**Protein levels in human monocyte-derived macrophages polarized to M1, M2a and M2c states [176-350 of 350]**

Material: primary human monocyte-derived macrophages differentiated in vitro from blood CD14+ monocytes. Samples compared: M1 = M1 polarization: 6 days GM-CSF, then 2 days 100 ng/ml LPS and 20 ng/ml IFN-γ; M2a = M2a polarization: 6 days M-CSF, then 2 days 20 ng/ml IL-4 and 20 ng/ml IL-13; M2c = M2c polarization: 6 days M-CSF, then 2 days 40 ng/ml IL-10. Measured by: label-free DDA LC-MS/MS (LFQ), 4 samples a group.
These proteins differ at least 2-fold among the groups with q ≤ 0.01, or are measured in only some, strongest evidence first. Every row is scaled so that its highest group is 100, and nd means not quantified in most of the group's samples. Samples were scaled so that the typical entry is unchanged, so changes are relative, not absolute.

  IDH1, Isocitrate dehydrogenase [NADP] cytoplasmic | M1 = 37, M2a = 90, M2c = 100
  SMS, Spermine synthase | M1 = 42, M2a = 84, M2c = 100
  SEC61B, Protein transport protein Sec61 subunit beta | M1 = 100, M2a = 51, M2c = 42
  TM9SF4, Transmembrane 9 superfamily member 4 | M1 = 100, M2a = 35, M2c = 39
  ENG, Endoglin | M1 = 39, M2a = 71, M2c = 100
  PARVG, Gamma-parvin | M1 = 36, M2a = 78, M2c = 100
  MYO1E, Unconventional myosin-Ie | M1 = 100, M2a = 42, M2c = 55
  BCAT1, Branched-chain-amino-acid aminotransferase, cytosolic | M1 = 38, M2a = 74, M2c = 100
  SERPINB8, Serpin B8 | M1 = 35, M2a = 83, M2c = 100
  LPCAT2, Lysophosphatidylcholine acyltransferase 2 | M1 = 100, M2a = 44, M2c = 42
  LILRB1, Leukocyte immunoglobulin-like receptor subfamily B member 1 | M1 = 38, M2a = 77, M2c = 100
  BMP2K, BMP-2-inducible protein kinase | M1 = 36, M2a = 69, M2c = 100
  F11R, Junctional adhesion molecule A | M1 = 100, M2a = 53, M2c = 38
  SULT1A1, Sulfotransferase 1A1 | M1 = 28, M2a = 100, M2c = 93
  ACOT1/ACOT2, Acyl-coenzyme A thioesterase 1 | M1 = 100, M2a = 40, M2c = 36
  STAT1, Signal transducer and activator of transcription 1-alpha/beta | M1 = 100, M2a = 43, M2c = 37
  RBM25, RNA-binding protein 25 | M1 = 100, M2a = 30, M2c = 60
  GLB1, Beta-galactosidase | M1 = 38, M2a = 95, M2c = 100
  GBE1, 1,4-alpha-glucan-branching enzyme | M1 = 40, M2a = 86, M2c = 100
  ATP5MK, ATP synthase F(0) complex subunit k, mitochondrial | M1 = 100, M2a = 74, M2c = 38
  ACTN1, Alpha-actinin-1 | M1 = 100, M2a = 45, M2c = 51
  SQSTM1, Sequestosome-1 | M1 = 100, M2a = 59, M2c = 32
  HPCAL1/HPCA, Hippocalcin-like protein 1 | M1 = 44, M2a = 95, M2c = 100
  SMARCA5, SWI/SNF-related matrix-associated actin-dependent regulator of chromatin subfamily A member 5 | M1 = 100, M2a = 43, M2c = 44
  TPD52L2, Tumor protein D54 | M1 = 30, M2a = 100, M2c = 57
  DOCK11, Dedicator of cytokinesis protein 11 | M1 = 44, M2a = 69, M2c = 100
  WASHC5, WASH complex subunit 5 | M1 = 47, M2a = 96, M2c = 100
  PARP14, Protein mono-ADP-ribosyltransferase PARP14 | M1 = 100, M2a = 32, M2c = 42
  APPL1, DCC-interacting protein 13-alpha | M1 = 34, M2a = 81, M2c = 100
  PEPD, Xaa-Pro dipeptidase | M1 = 46, M2a = 93, M2c = 100
  TOR4A, Torsin-4A | M1 = 100, M2a = 37, M2c = 44
  VPS13C, Intermembrane lipid transfer protein VPS13C | M1 = 37, M2a = 93, M2c = 100
  PSMB7, Proteasome subunit beta type-7 | M1 = 47, M2a = 68, M2c = 100
  EMD, Emerin | M1 = 100, M2a = 44, M2c = 39
  ENO1, Alpha-enolase | M1 = 44, M2a = 77, M2c = 100
  CCDC22, Coiled-coil domain-containing protein 22 | M1 = 46, M2a = 89, M2c = 100
  UBE2M, NEDD8-conjugating enzyme Ubc12 | M1 = 41, M2a = 100, M2c = 92
  VPS35L, VPS35 endosomal protein-sorting factor-like | M1 = 37, M2a = 100, M2c = 95
  DERA, Deoxyribose-phosphate aldolase | M1 = 46, M2a = 84, M2c = 100
  SNX2, Sorting nexin-2 | M1 = 37, M2a = 100, M2c = 64
  DOCK8, Dedicator of cytokinesis protein 8 | M1 = 100, M2a = 43, M2c = 47
  VIM, Vimentin | M1 = 100, M2a = 44, M2c = 54
  TWF1, Twinfilin-1 | M1 = 44, M2a = 55, M2c = 100
  ANXA1, Annexin A1 | M1 = 44, M2a = 93, M2c = 100
  QKI, KH domain-containing RNA-binding protein QKI | M1 = 39, M2a = 100, M2c = 91
  GLOD4, Glyoxalase domain-containing protein 4 | M1 = 42, M2a = 100, M2c = 88
  ADPGK, ADP-dependent glucokinase | M1 = 100, M2a = 54, M2c = 43
  IDH3B, Isocitrate dehydrogenase [NAD] subunit beta, mitochondrial | M1 = 100, M2a = 44, M2c = 40
  RPL29, Large ribosomal subunit protein eL29 | M1 = 100, M2a = 77, M2c = 32
  S100A9, Protein S100-A9 | M1 = 38, M2a = 82, M2c = 100
  RALY, RNA-binding protein Raly | M1 = 100, M2a = 59, M2c = 37
  FAM162A, Protein FAM162A | M1 = 100, M2a = 49, M2c = 42
  MATR3, Matrin-3 | M1 = 100, M2a = 60, M2c = 45
  CARM1, Histone-arginine methyltransferase CARM1 | M1 = 38, M2a = 52, M2c = 100
  STAT2, Signal transducer and activator of transcription 2 | M1 = 100, M2a = 41, M2c = 40
  CNP, 2',3'-cyclic-nucleotide 3'-phosphodiesterase | M1 = 100, M2a = 48, M2c = 54
  EML4, Echinoderm microtubule-associated protein-like 4 | M1 = 100, M2a = 49, M2c = 52
  AKR1A1, Aldo-keto reductase family 1 member A1 | M1 = 42, M2a = 98, M2c = 100
  LAIR1, Leukocyte-associated immunoglobulin-like receptor 1 | M1 = 47, M2a = 56, M2c = 100
  PMM2, Phosphomannomutase 2 | M1 = 45, M2a = 69, M2c = 100
  MAPK14, Mitogen-activated protein kinase 14 | M1 = 36, M2a = 96, M2c = 100
  RAB12, Ras-related protein Rab-12 | M1 = 100, M2a = 34, M2c = 49
  TMEM33, Transmembrane protein 33 | M1 = 100, M2a = 63, M2c = 43
  RNF213, E3 ubiquitin-protein ligase RNF213 | M1 = 100, M2a = 46, M2c = 47
  CYRIB, CYFIP-related Rac1 interactor B | M1 = 48, M2a = 95, M2c = 100
  RPL21, Large ribosomal subunit protein eL21 | M1 = 100, M2a = 92, M2c = 40
  KHDRBS1, KH domain-containing, RNA-binding, signal transduction-associated protein 1 | M1 = 91, M2a = 41, M2c = 100
  GIMAP1, GTPase IMAP family member 1 | M1 = 40, M2a = 94, M2c = 100
  EVI2B, Protein EVI2B | M1 = 100, M2a = 48, M2c = 38
  ESYT2, Extended synaptotagmin-2 | M1 = 100, M2a = 54, M2c = 45
  CERT1, Ceramide transfer protein | M1 = 44, M2a = 83, M2c = 100
  ADSL, Adenylosuccinate lyase | M1 = 36, M2a = 97, M2c = 100
  TAF15, TATA-binding protein-associated factor 2N | M1 = 100, M2a = 58, M2c = 33
  SRC, Proto-oncogene tyrosine-protein kinase Src | M1 = 100, M2a = 56, M2c = 47
  SASH3, SAM and SH3 domain-containing protein 3 | M1 = 38, M2a = 100, M2c = 77
  CPNE3, Copine-3 | M1 = 44, M2a = 86, M2c = 100
  PICALM, Phosphatidylinositol-binding clathrin assembly protein | M1 = 49, M2a = 100, M2c = 90
  TMEM43, Transmembrane protein 43 | M1 = 100, M2a = 48, M2c = 46
  LACTB, Serine beta-lactamase-like protein LACTB, mitochondrial | M1 = 100, M2a = 45, M2c = 48
  PPP3CA, Protein phosphatase 3 catalytic subunit alpha | M1 = 43, M2a = 91, M2c = 100
  NPM1, Nucleophosmin | M1 = 100, M2a = 72, M2c = 43
  TMX1, Thioredoxin-related transmembrane protein 1 | M1 = 100, M2a = 60, M2c = 49
  DNM2, Dynamin-2 | M1 = 46, M2a = 85, M2c = 100
  SIGLEC1, Sialoadhesin | M1 = 100, M2a = 48, M2c = 56
  KYNU, Kynureninase | M1 = 100, M2a = 44, M2c = 69
  NUDT5, ADP-sugar pyrophosphatase | M1 = 36, M2a = 100, M2c = 87
  RRBP1, Ribosome-binding protein 1 | M1 = 100, M2a = 43, M2c = 56
  THEMIS2, Protein THEMIS2 | M1 = 43, M2a = 71, M2c = 100
  CYFIP1, Cytoplasmic FMR1-interacting protein 1 | M1 = 45, M2a = 92, M2c = 100
  USP9X, Ubiquitin carboxyl-terminal hydrolase 9X | M1 = 46, M2a = 75, M2c = 100
  CPPED1, Serine/threonine-protein phosphatase CPPED1 | M1 = 40, M2a = 88, M2c = 100
  UBE2V1, Ubiquitin-conjugating enzyme E2 variant 1 | M1 = 43, M2a = 93, M2c = 100
  SP100, Nuclear autoantigen Sp-100 | M1 = 100, M2a = 47, M2c = 76
  IQGAP2, Ras GTPase-activating-like protein IQGAP2 | M1 = 41, M2a = 69, M2c = 100
  ACIN1, Apoptotic chromatin condensation inducer in the nucleus | M1 = 100, M2a = 53, M2c = 36
  AKR1B1, Aldo-keto reductase family 1 member B1 | M1 = 42, M2a = 100, M2c = 93
  VPS4B, Vacuolar protein sorting-associated protein 4B | M1 = 44, M2a = 94, M2c = 100
  TSN, Translin | M1 = 44, M2a = 81, M2c = 100
  ALG2, Alpha-1,3/1,6-mannosyltransferase ALG2 | M1 = 100, M2a = 59, M2c = 44
  VPS4A, Vacuolar protein sorting-associated protein 4A | M1 = 38, M2a = 99, M2c = 100
  TMX3, Protein disulfide-isomerase TMX3 | M1 = 100, M2a = 48, M2c = 48
  ACAA1, 3-ketoacyl-CoA thiolase, peroxisomal | M1 = 100, M2a = 48, M2c = 52
  ALDH16A1, Aldehyde dehydrogenase family 16 member A1 | M1 = 43, M2a = 92, M2c = 100
  AP1S2, AP-1 complex subunit sigma-2 | M1 = 48, M2a = 59, M2c = 100
  RETREG3, Reticulophagy regulator 3 | M1 = 100, M2a = 40, M2c = 71
  GAA, Lysosomal alpha-glucosidase | M1 = 46, M2a = 94, M2c = 100
  AGK, Acylglycerol kinase, mitochondrial | M1 = 100, M2a = 42, M2c = 50
  YWHAB, 14-3-3 protein beta/alpha | M1 = 45, M2a = 83, M2c = 100
  ITGA5, Integrin alpha-5 | M1 = 100, M2a = 51, M2c = 46
  LILRB3, Leukocyte immunoglobulin-like receptor subfamily B member 3 | M1 = 100, M2a = 44, M2c = 69
  ILVBL, 2-hydroxyacyl-CoA lyase 2 | M1 = 100, M2a = 66, M2c = 48
  AP2S1, AP-2 complex subunit sigma | M1 = 49, M2a = 71, M2c = 100
  HMOX2, Heme oxygenase 2 | M1 = 100, M2a = 49, M2c = 43
  HNRNPM, Heterogeneous nuclear ribonucleoprotein M | M1 = 100, M2a = 51, M2c = 43
  LIPA, Lysosomal acid lipase/cholesteryl ester hydrolase | M1 = 43, M2a = 100, M2c = 41
  NPC2, NPC intracellular cholesterol transporter 2 | M1 = 38, M2a = 100, M2c = 83
  ATG7, Ubiquitin-like modifier-activating enzyme ATG7 | M1 = 46, M2a = 96, M2c = 100
  HK2, Hexokinase-2 | M1 = 100, M2a = 47, M2c = 40
  NUP210, Nuclear pore membrane glycoprotein 210 | M1 = 100, M2a = 48, M2c = 43
  ATP1B3, Sodium/potassium-transporting ATPase subunit beta-3 | M1 = 100, M2a = 47, M2c = 67
  MAT2A, S-adenosylmethionine synthase isoform type-2 | M1 = 48, M2a = 100, M2c = 71
  PEBP1, Phosphatidylethanolamine-binding protein 1 | M1 = 39, M2a = 100, M2c = 72
  DLD, Dihydrolipoyl dehydrogenase, mitochondrial | M1 = 100, M2a = 53, M2c = 46
  CORO1A, Coronin-1A | M1 = 45, M2a = 100, M2c = 92
  GALNT2, Polypeptide N-acetylgalactosaminyltransferase 2 | M1 = 100, M2a = 48, M2c = 55
  ANP32A, Acidic leucine-rich nuclear phosphoprotein 32 family member A | M1 = 50, M2a = 100, M2c = 99
  TLR8, Toll-like receptor 8 | M1 = 69, M2a = 42, M2c = 100
  DIAPH1, Protein diaphanous homolog 1 | M1 = 100, M2a = 54, M2c = 43
  YKT6, Synaptobrevin homolog YKT6 | M1 = 43, M2a = 82, M2c = 100
  MAP2K2, Dual specificity mitogen-activated protein kinase kinase 2 | M1 = 47, M2a = 83, M2c = 100
  AK3, GTP:AMP phosphotransferase AK3, mitochondrial | M1 = 100, M2a = 46, M2c = 48
  SNX5, Sorting nexin-5 | M1 = 45, M2a = 100, M2c = 78
  GAPDH, Glyceraldehyde-3-phosphate dehydrogenase | M1 = 50, M2a = 87, M2c = 100
  YWHAZ, 14-3-3 protein zeta/delta | M1 = 48, M2a = 83, M2c = 100
  ABCD1, ATP-binding cassette sub-family D member 1 | M1 = 100, M2a = 45, M2c = 43
  FKBP5, Peptidyl-prolyl cis-trans isomerase FKBP5 | M1 = 100, M2a = 43, M2c = 71
  BID, BH3-interacting domain death agonist | M1 = 42, M2a = 100, M2c = 53
  KCTD12, BTB/POZ domain-containing protein KCTD12 | M1 = 46, M2a = 92, M2c = 100
  FERMT3, Fermitin family homolog 3 | M1 = 50, M2a = 92, M2c = 100
  ANKFY1, Rabankyrin-5 | M1 = 48, M2a = 85, M2c = 100
  CAPN1, Calpain-1 catalytic subunit | M1 = 45, M2a = 84, M2c = 100
  HNRNPC, Heterogeneous nuclear ribonucleoproteins C1/C2 | M1 = 100, M2a = 67, M2c = 47
  TRPV2, Transient receptor potential cation channel subfamily V member 2 | M1 = 100, M2a = 45, M2c = 50
  WASHC4, WASH complex subunit 4 | M1 = 47, M2a = 92, M2c = 100
  NDUFB8, NADH dehydrogenase [ubiquinone] 1 beta subcomplex subunit 8, mitochondrial | M1 = 100, M2a = 72, M2c = 46
  HNRNPAB, Heterogeneous nuclear ribonucleoprotein A/B | M1 = 100, M2a = 85, M2c = 46
  PRDX4, Peroxiredoxin-4 | M1 = 100, M2a = 60, M2c = 44
  SWAP70, Switch-associated protein 70 | M1 = 44, M2a = 76, M2c = 100
  NUP93, Nuclear pore complex protein Nup93 | M1 = 100, M2a = 58, M2c = 49
  CUL5, Cullin-5 | M1 = 44, M2a = 69, M2c = 100
  SSRP1, FACT complex subunit SSRP1 | M1 = 100, M2a = 85, M2c = 46
  GSTK1, Glutathione S-transferase kappa 1 | M1 = 100, M2a = 54, M2c = 50
  HIBADH, 3-hydroxyisobutyrate dehydrogenase, mitochondrial | M1 = 100, M2a = 48, M2c = 47
  BST1, ADP-ribosyl cyclase/cyclic ADP-ribose hydrolase 2 | M1 = 45, M2a = 94, M2c = 100
  PGM1, Phosphoglucomutase-1 | M1 = 42, M2a = 99, M2c = 100
  SEC63, Translocation protein SEC63 homolog | M1 = 100, M2a = 58, M2c = 48
  RAP2B, Ras-related protein Rap-2b | M1 = 50, M2a = 63, M2c = 100
  PCK2, Phosphoenolpyruvate carboxykinase [GTP], mitochondrial | M1 = 100, M2a = 43, M2c = 50
  ACAP2, Arf-GAP with coiled-coil, ANK repeat and PH domain-containing protein 2 | M1 = 44, M2a = 79, M2c = 100
  ERLIN1, Erlin-1 | M1 = 100, M2a = 55, M2c = 44
  TNS3, Tensin-3 | M1 = 56, M2a = 46, M2c = 100
  MAPK1, Mitogen-activated protein kinase 1 | M1 = 47, M2a = 100, M2c = 89
  AGPAT3, 1-acyl-sn-glycerol-3-phosphate acyltransferase gamma | M1 = 100, M2a = 53, M2c = 47
  ARMT1, Damage-control phosphatase ARMT1 | M1 = 47, M2a = 89, M2c = 100
  ACAA2, 3-ketoacyl-CoA thiolase, mitochondrial | M1 = 100, M2a = 62, M2c = 48
  CYCS, Cytochrome c | M1 = 100, M2a = 47, M2c = 47
  RNPEP, Aminopeptidase B | M1 = 50, M2a = 94, M2c = 100
  PGK1, Phosphoglycerate kinase 1 | M1 = 49, M2a = 88, M2c = 100
  BCL2L13, Bcl-2-like protein 13 | M1 = 100, M2a = 45, M2c = 55
  TOMM40, Mitochondrial import receptor subunit TOM40 homolog | M1 = 100, M2a = 59, M2c = 49
  DPP3, Dipeptidyl peptidase 3 | M1 = 50, M2a = 89, M2c = 100
  TK2, Thymidine kinase 2, mitochondrial | M1 = 47, M2a = 51, M2c = 100
  ARHGEF10L, Rho guanine nucleotide exchange factor 10-like protein | M1 = 49, M2a = 62, M2c = 100
  ATP1A1, Sodium/potassium-transporting ATPase subunit alpha-1 | M1 = 100, M2a = 49, M2c = 70
  RALB, Ras-related protein Ral-B | M1 = 100, M2a = 50, M2c = 71